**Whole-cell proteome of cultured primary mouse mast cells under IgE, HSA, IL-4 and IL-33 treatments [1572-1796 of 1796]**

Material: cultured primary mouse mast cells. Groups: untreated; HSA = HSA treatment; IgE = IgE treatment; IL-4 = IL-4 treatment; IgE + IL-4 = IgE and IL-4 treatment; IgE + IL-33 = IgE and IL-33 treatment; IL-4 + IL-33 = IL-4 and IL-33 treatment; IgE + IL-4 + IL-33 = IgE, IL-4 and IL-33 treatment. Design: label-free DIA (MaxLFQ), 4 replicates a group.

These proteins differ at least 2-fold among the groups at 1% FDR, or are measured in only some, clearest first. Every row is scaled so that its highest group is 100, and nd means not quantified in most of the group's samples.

gene name	accession	untreated	HSA	IgE	IL-4	IgE + IL-4	IgE + IL-33	IL-4 + IL-33	IgE + IL-4 + IL-33
Hypk	Q9CR41	50	48	48	82	62	74	100	79
Aldh3a2	P47740	62	63	71	51	49	100	64	83
Adcy3	Q8VHH7	49	40	42	91	79	40	100	60
Wdr47	Q8CGF6	100	74	75	61	43	85	70	77
Cyb5r1	Q9DB73	70	65	67	45	59	100	67	82
Tsen54	Q8C2A2	100	79	85	73	64	59	57	47
Slc9a7	Q8BLV3	nd	nd	nd	49	65	nd	65	100
Mtco1	P00397	56	44	75	35	35	56	76	100
Rilpl2	Q99LE1	46	59	74	83	68	100	99	77
Mlec	Q6ZQI3	40	44	45	49	53	46	60	100
Rpf2	Q9JJ80	88	89	96	74	46	100	78	77
Klc3	Q91W40	85	94	100	66	90	82	50	56
Acot2	Q9QYR9	93	81	94	50	60	100	50	60
Lins1	Q3U1D0	78	100	92	nd	nd	nd	42	nd
Tdrp	Q8C5P7	72	71	66	78	100	68	44	48
Plcb1	Q9Z1B3	46	47	60	80	100	45	45	50
Sigmar1	O55242	49	72	58	41	60	55	56	100
Gtf2h2	Q9JIB4	100	96	59	57	nd	52	nd	34
Tha1	Q6XPS7	95	82	100	48	74	88	60	95
Nabp1	Q8BGW5	100	97	71	43	nd	90	65	71
Naxd	Q9CZ42	45	53	51	63	85	72	76	100
Prmt6	Q6NZB1	88	99	100	nd	nd	55	41	38
Whr1	Q9JHN8	43	78	77	nd	67	100	69	63
Tnk2	O54967	60	70	79	96	100	49	71	62
Cox6b1	P56391	52	48	59	82	78	81	95	100
Cbx3	P23198	40	50	55	75	70	77	100	70
Trpm7	Q923J1	87	79	100	75	65	48	58	52
Nusap1	Q9ERH4	98	100	97	70	81	74	73	38
Scrn2	Q8VCA8	100	96	89	73	51	52	45	51
Sfxn1	Q99JR1	64	65	70	52	47	84	71	100
Fam76a	Q922G2	82	86	84	86	44	100	79	60
Ier3	P46694	41	49	49	42	45	52	67	100
Suz12	Q80U70	91	92	76	44	nd	100	58	73
Iqgap2	Q3UQ44	100	86	82	96	76	37	61	47
Cd47	Q61735	79	82	94	69	100	59	58	46
Mfsd6	Q8CBH5	64	67	71	66	100	46	54	55
Chpf2	Q3UU43	58	64	59	64	49	79	86	100
Fip1l1	Q9D824	40	52	50	79	100	59	65	51
Hmga1	P17095	77	87	84	85	100	84	58	50
Rrp36	Q3UFY0	96	99	95	85	100	73	68	46
Slfn9	B1ARD6	100	97	86	nd	nd	86	54	45
Actr8	Q8R2S9	69	82	79	48	52	100	57	50
Cad	B2RQC6	71	76	73	61	48	78	75	100
Eri3	Q8C460	74	62	61	50	100	64	46	56
Tbck	Q8BM85	100	91	87	55	49	78	52	59
Gm50478	A0A494BB10	46	50	50	67	51	82	100	77
Nomo1	Q6GQT9	58	55	62	50	54	66	71	100
Pofut1	Q91ZW2	68	71	63	45	51	75	72	100
Tspyl1	O88852	100	91	90	61	49	71	52	50
Zhx3	Q8C0Q2	97	87	76	100	81	53	75	48
Bphl	Q8R164	73	62	66	42	100	63	43	51
Ptma	P26350	94	100	98	87	92	57	72	47
Cables2	Q8K3M5	63	73	90	68	100	43	37	53
Eef1a2	P62631	37	52	57	65	51	60	92	100
Gnpda1	O88958	47	54	53	66	82	66	66	100
Wdr73	Q9CWR1	100	96	90	79	45	69	75	66
Pea15	Q62048	49	54	58	70	63	100	95	94
Adap1	E9PY16	62	55	66	46	47	100	58	79
Map2k7	Q8CE90	78	72	65	78	100	73	69	39
Slc5a3	Q9JKZ2	54	62	59	58	96	38	95	100
Hdhd5	Q91WM2	100	79	100	nd	nd	88	40	61
Plk1	Q07832	98	96	100	59	72	69	56	46
Hirip3	Q8BLH7	100	99	95	74	66	49	72	44
Emc1	Q8C7X2	54	58	60	45	47	67	66	100
Tle5	P63002	77	68	77	47	48	95	73	100
BC004004	A0A3Q4EI31	50	47	72	63	66	70	100	100
Slc25a12	Q8BH59	66	63	81	47	57	100	70	93
Hic1	Q9R1Y5	100	83	97	62	53	71	52	45
Cd81	P35762	nd	41	nd	76	100	nd	90	63
Rnase6	Q9D244	45	49	56	61	81	53	100	99
Cd82	P40237	48	50	61	70	100	51	82	63
Cltc	Q68FD5	62	63	50	55	46	78	81	100
Abhd14b	Q8VCR7	44	50	47	52	60	63	76	100
Hprt1	P00493	46	45	46	46	58	57	88	100
Atp8b4	A2ANX3	nd	nd	nd	nd	100	nd	37	66
Dsp	E9Q557	72	80	77	100	58	40	38	nd
Dph1	Q5NCQ5	88	100	96	51	48	94	66	90
Rhot1	Q8BG51	71	72	91	50	65	100	70	89
Vdac3	Q60931	70	65	83	43	58	100	66	99
Brf1	Q8CFK2	72	52	77	96	100	44	40	nd
Tbl1xr1	Q8BHJ5	94	78	73	49	47	99	80	100
Bcat2	O35855	84	68	77	48	48	100	74	92
Vwa8	Q8CC88	76	64	87	53	46	100	69	85
Gramd1a	Q8VEF1	100	89	56	39	nd	53	73	84
Gan	Q8CA72	66	72	70	42	55	100	49	62
Radx	Q8C779	76	73	68	67	100	59	46	51
1700037H04Rik	F8WIU1	54	53	52	41	59	59	64	100
Kct2	Q8K201	65	73	67	71	100	47	77	71
Cpsf1	Q9EPU4	74	74	74	43	42	84	73	100
Ppa1	Q9D819	55	55	50	60	60	74	82	100
Tmco6	Q8BQX5	60	78	68	nd	39	100	65	57
Polr2g	P62488	50	58	54	63	100	51	52	74
Plekhh2	Q8C115	84	100	54	84	91	49	52	50
Suox	Q8R086	49	51	52	59	75	62	63	100
Srsf5	O35326	46	56	54	97	100	66	86	72
Acsl3	Q9CZW4	56	53	57	53	50	53	100	70
C3	P01027	47	63	70	81	100	43	47	79
Sec11a	Q9R0P6	44	57	59	45	44	69	70	100
Nol12	Q8BG17	97	93	94	86	100	68	70	43
Ap1ar	E9PYF7	49	63	48	82	100	48	50	47
Ccna2	P51943	100	99	90	60	64	64	54	43
Skt	A2AQ25	87	87	100	64	72	92	45	45
Tmem205	Q91XE8	46	48	57	51	55	57	72	100
Gtpbp2	Q3UJK4	100	69	64	53	52	54	48	46
Polr1c	P52432	74	60	56	50	52	78	100	99
Pcif1	P59114	100	82	85	71	49	83	64	57
Zdhhc9	P59268	nd	42	48	64	100	nd	73	64
Ncl	P09405	47	48	53	82	67	62	100	71
Lgalsl	Q8VED9	46	62	63	43	56	87	74	100
Mex3d	Q3UE17	88	100	96	99	93	64	62	45
Capn2	O08529	91	79	76	54	50	100	68	85
Nme7	Q9QXL8	100	75	70	69	nd	73	51	41
Htra2	Q9JIY5	63	72	82	48	71	98	64	100
Zfp646	Q6NV66	83	93	97	100	96	58	62	49
Trim11	Q99PQ2	87	61	72	56	46	72	82	100
Sap30	O88574	53	65	100	68	75	54	65	39
Dhrs1	Q99L04	51	51	47	59	51	62	68	100
Ctns	P57757	41	52	53	61	100	45	40	52
Rpn2	Q9DBG6	51	56	63	49	49	69	72	100
Hint2	Q9D0S9	48	49	61	48	70	91	75	100
Zbtb4	Q5F293	100	94	92	84	nd	87	49	nd
Eif4a2	P10630	53	54	49	41	57	68	61	100
Cox4i1	P19783	49	60	70	72	93	91	91	100
Edil3	O35474	79	100	66	78	89	49	77	59
Snrpa	Q62189	57	77	83	78	100	68	59	48
Ptprs	B0V2N1	59	58	62	78	100	53	56	43
Cox7a2	P48771	50	55	61	70	80	85	82	100
Pik3ap1	Q9EQ32	83	83	55	60	45	100	87	50
Lratd2	D3YXJ5	77	100	95	50	71	86	66	84
Supt16h	Q920B9	87	83	76	53	49	100	85	100
Coa3	Q9D2R6	47	57	45	39	74	60	68	100
Ints11	Q9CWS4	83	78	81	51	39	85	63	100
Tbc1d4	Q8BYJ6	85	80	100	43	nd	80	56	52
Tmem219	Q9D123	64	72	69	100	98	47	60	54
Dpp7	Q9ET22	52	54	53	48	59	77	72	100
Kdm1b	Q8CIG3	86	100	90	57	57	77	59	47
Cd99	Q8VCN6	89	100	89	48	57	92	52	42
Tacc3	Q9JJ11	100	93	81	64	56	74	65	45
Slc25a5	P51881	64	59	76	41	52	87	71	100
Inf2	Q0GNC1	79	98	90	91	100	85	81	45
Slc25a3	Q8VEM8	61	63	72	41	57	93	78	100
Gnpat	P98192	77	84	87	55	40	72	49	100
Vps26c	O35075	53	70	49	nd	56	57	43	100
Ptcd1	Q8C2E4	100	79	78	74	52	55	45	40
Eef1akmt1	Q9CY45	65	53	48	50	50	80	95	100
F8a1	Q00558	58	55	61	65	52	44	45	100
Tstd3	Q9D0B5	46	60	58	87	100	87	91	87
C1galt1	Q9JJ06	64	64	73	58	42	73	70	100
Atpif1	E9PV44	48	63	72	58	61	100	51	72
Fam219a	Q9D772	53	65	66	66	100	46	60	nd
Nom1	Q3UFM5	66	74	82	62	45	92	100	92
Mzt2	Q9CQ25	43	54	61	67	74	78	100	79
Trex1	Q91XB0	64	49	47	50	50	54	85	100
Fdft1	P53798	60	72	63	56	49	55	89	100
Srsf10	Q9R0U0	52	75	68	91	100	57	65	47
Ube2a	Q9Z255	50	54	51	67	58	64	100	70
Crat	P47934	74	64	77	72	100	73	50	56
Psmb5	O55234	48	60	54	53	59	53	69	100
Phf20l1	Q8CCJ9	100	76	82	81	nd	68	45	nd
Tiam2	Q6ZPF3	87	92	100	89	89	68	60	48
Hes1	P35428	100	95	93	89	74	63	65	44
Atp5mg	Q9CPQ8	91	100	98	59	73	86	49	76
Plch1	A0A0A0MQM2	100	89	80	86	80	78	54	49
Rbm3	O89086	43	54	55	91	75	68	100	93
Uhrf1bp1	B2KF50	45	47	nd	78	100	nd	90	62
Cutc	Q9D8X1	78	78	73	82	100	53	50	57
Cdkn1b	P46414	68	79	100	82	74	80	55	47
Tbc1d20	Q9D9I4	45	58	78	nd	nd	100	72	76
Ccdc137	Q8R0K4	94	97	97	83	100	61	62	42
Nceh1	Q8BLF1	62	65	70	49	60	84	66	100
Abt1	Q9QYL7	100	84	58	59	43	55	52	42
Firrm	Q3TQQ9	nd	24	nd	91	93	100	89	97
Slc35f6	Q8VE96	48	65	58	65	96	83	81	100
Mfsd14b	Q8CIA9	nd	nd	nd	48	83	nd	90	100
Rnf169	E9Q7F2	74	70	79	65	100	70	49	nd
Fahd2a	Q3TC72	100	77	94	69	81	79	46	67
Polr2h	Q923G2	74	85	66	48	54	81	75	100
Znf513	Q6PD29	100	81	80	62	52	78	49	80
Acadl	P51174	74	69	82	48	61	100	70	84
Alg2	Q9DBE8	45	53	78	55	51	87	95	100
Cenpf	E9Q3P4	100	60	62	nd	nd	nd	49	nd
Ptpn3	A2ALK8	56	77	67	44	65	100	72	85
E2f3	O35261	100	70	66	84	93	45	70	53
Fam32a	Q9CR80	86	92	100	75	72	82	63	48
Prdx5	P99029	57	53	49	67	66	79	79	100
Tbc1d8	Q9Z1A9	99	100	97	67	47	50	51	59
Cep135	Q6P5D4	97	100	86	85	72	61	45	52
Tmpo	Q61033	93	95	100	88	83	70	69	47
Stmn1	P54227	88	100	97	76	62	56	60	50
Hace1	Q3U0D9	48	79	69	nd	nd	100	72	96
Mlxip	Q2VPU4	56	50	57	82	100	62	97	79
Tap1	P21958	60	75	70	52	45	71	74	100
Pole4	Q9CQ36	100	73	58	73	68	56	81	46
Pphln1	Q8K2H1	95	100	85	90	65	66	86	48
Mast2	Q60592	49	63	59	87	100	48	54	45
Capn15	Q9JLG8	94	96	100	83	86	77	69	48
Senp1	P59110	79	75	78	71	50	100	77	67
Rab29	Q91YQ1	68	78	69	67	56	100	48	65
Gpbp1	Q6NXH3	67	68	83	89	100	64	85	49
Tor1b	Q9ER41	51	56	58	46	54	81	65	100
Samm50	Q8BGH2	69	62	77	48	59	88	74	100
Itgb7	P26011	62	51	51	53	50	65	76	100
Recql	Q9Z129	71	78	77	77	100	54	48	66
Srsf1	Q6PDM2	46	55	63	100	91	78	85	73
Jagn1	Q5XKN4	55	59	57	50	48	72	71	100
Rdh13	Q8CEE7	100	83	94	69	60	76	64	50
Pcyox1	Q9CQF9	78	92	100	61	70	74	47	73
Znf410	Q8BKX7	55	47	64	69	86	100	57	nd
Abi2	P62484	52	64	83	62	100	nd	49	56
Neo1	P97798	97	88	100	77	85	87	50	50
Ddx39a	Q8VDW0	60	63	58	52	48	60	86	100
Ifi30	Q9ESY9	60	52	47	86	58	54	100	57
Wdr6	Q99ME2	48	66	62	57	55	48	69	100
Smap	Q9R0P4	49	49	51	88	78	100	94	78
Mier3	Q3UHF3	100	88	75	nd	nd	77	67	47
Tasor2	Q5DTT3	100	88	96	81	nd	50	53	nd
Q8K039	Q8K039	100	90	86	69	60	71	61	48
Cdca8	Q8BHX3	95	100	100	87	93	65	69	50
Rgn	Q64374	75	nd	95	86	98	50	50	100
Glipr2	Q9CYL5	nd	nd	nd	74	91	nd	96	100
Slc39a4	Q78IQ7	nd	nd	nd	nd	nd	61	100	71
Itgb3	O54890	nd	67	nd	82	100	nd	95	74
Rab3b	Q9CZT8	nd	nd	nd	nd	nd	90	82	100
Nox1	Q8CIZ9	nd	nd	nd	nd	nd	96	88	100
Il10ra	Q61727	nd	nd	nd	88	100	nd	98	98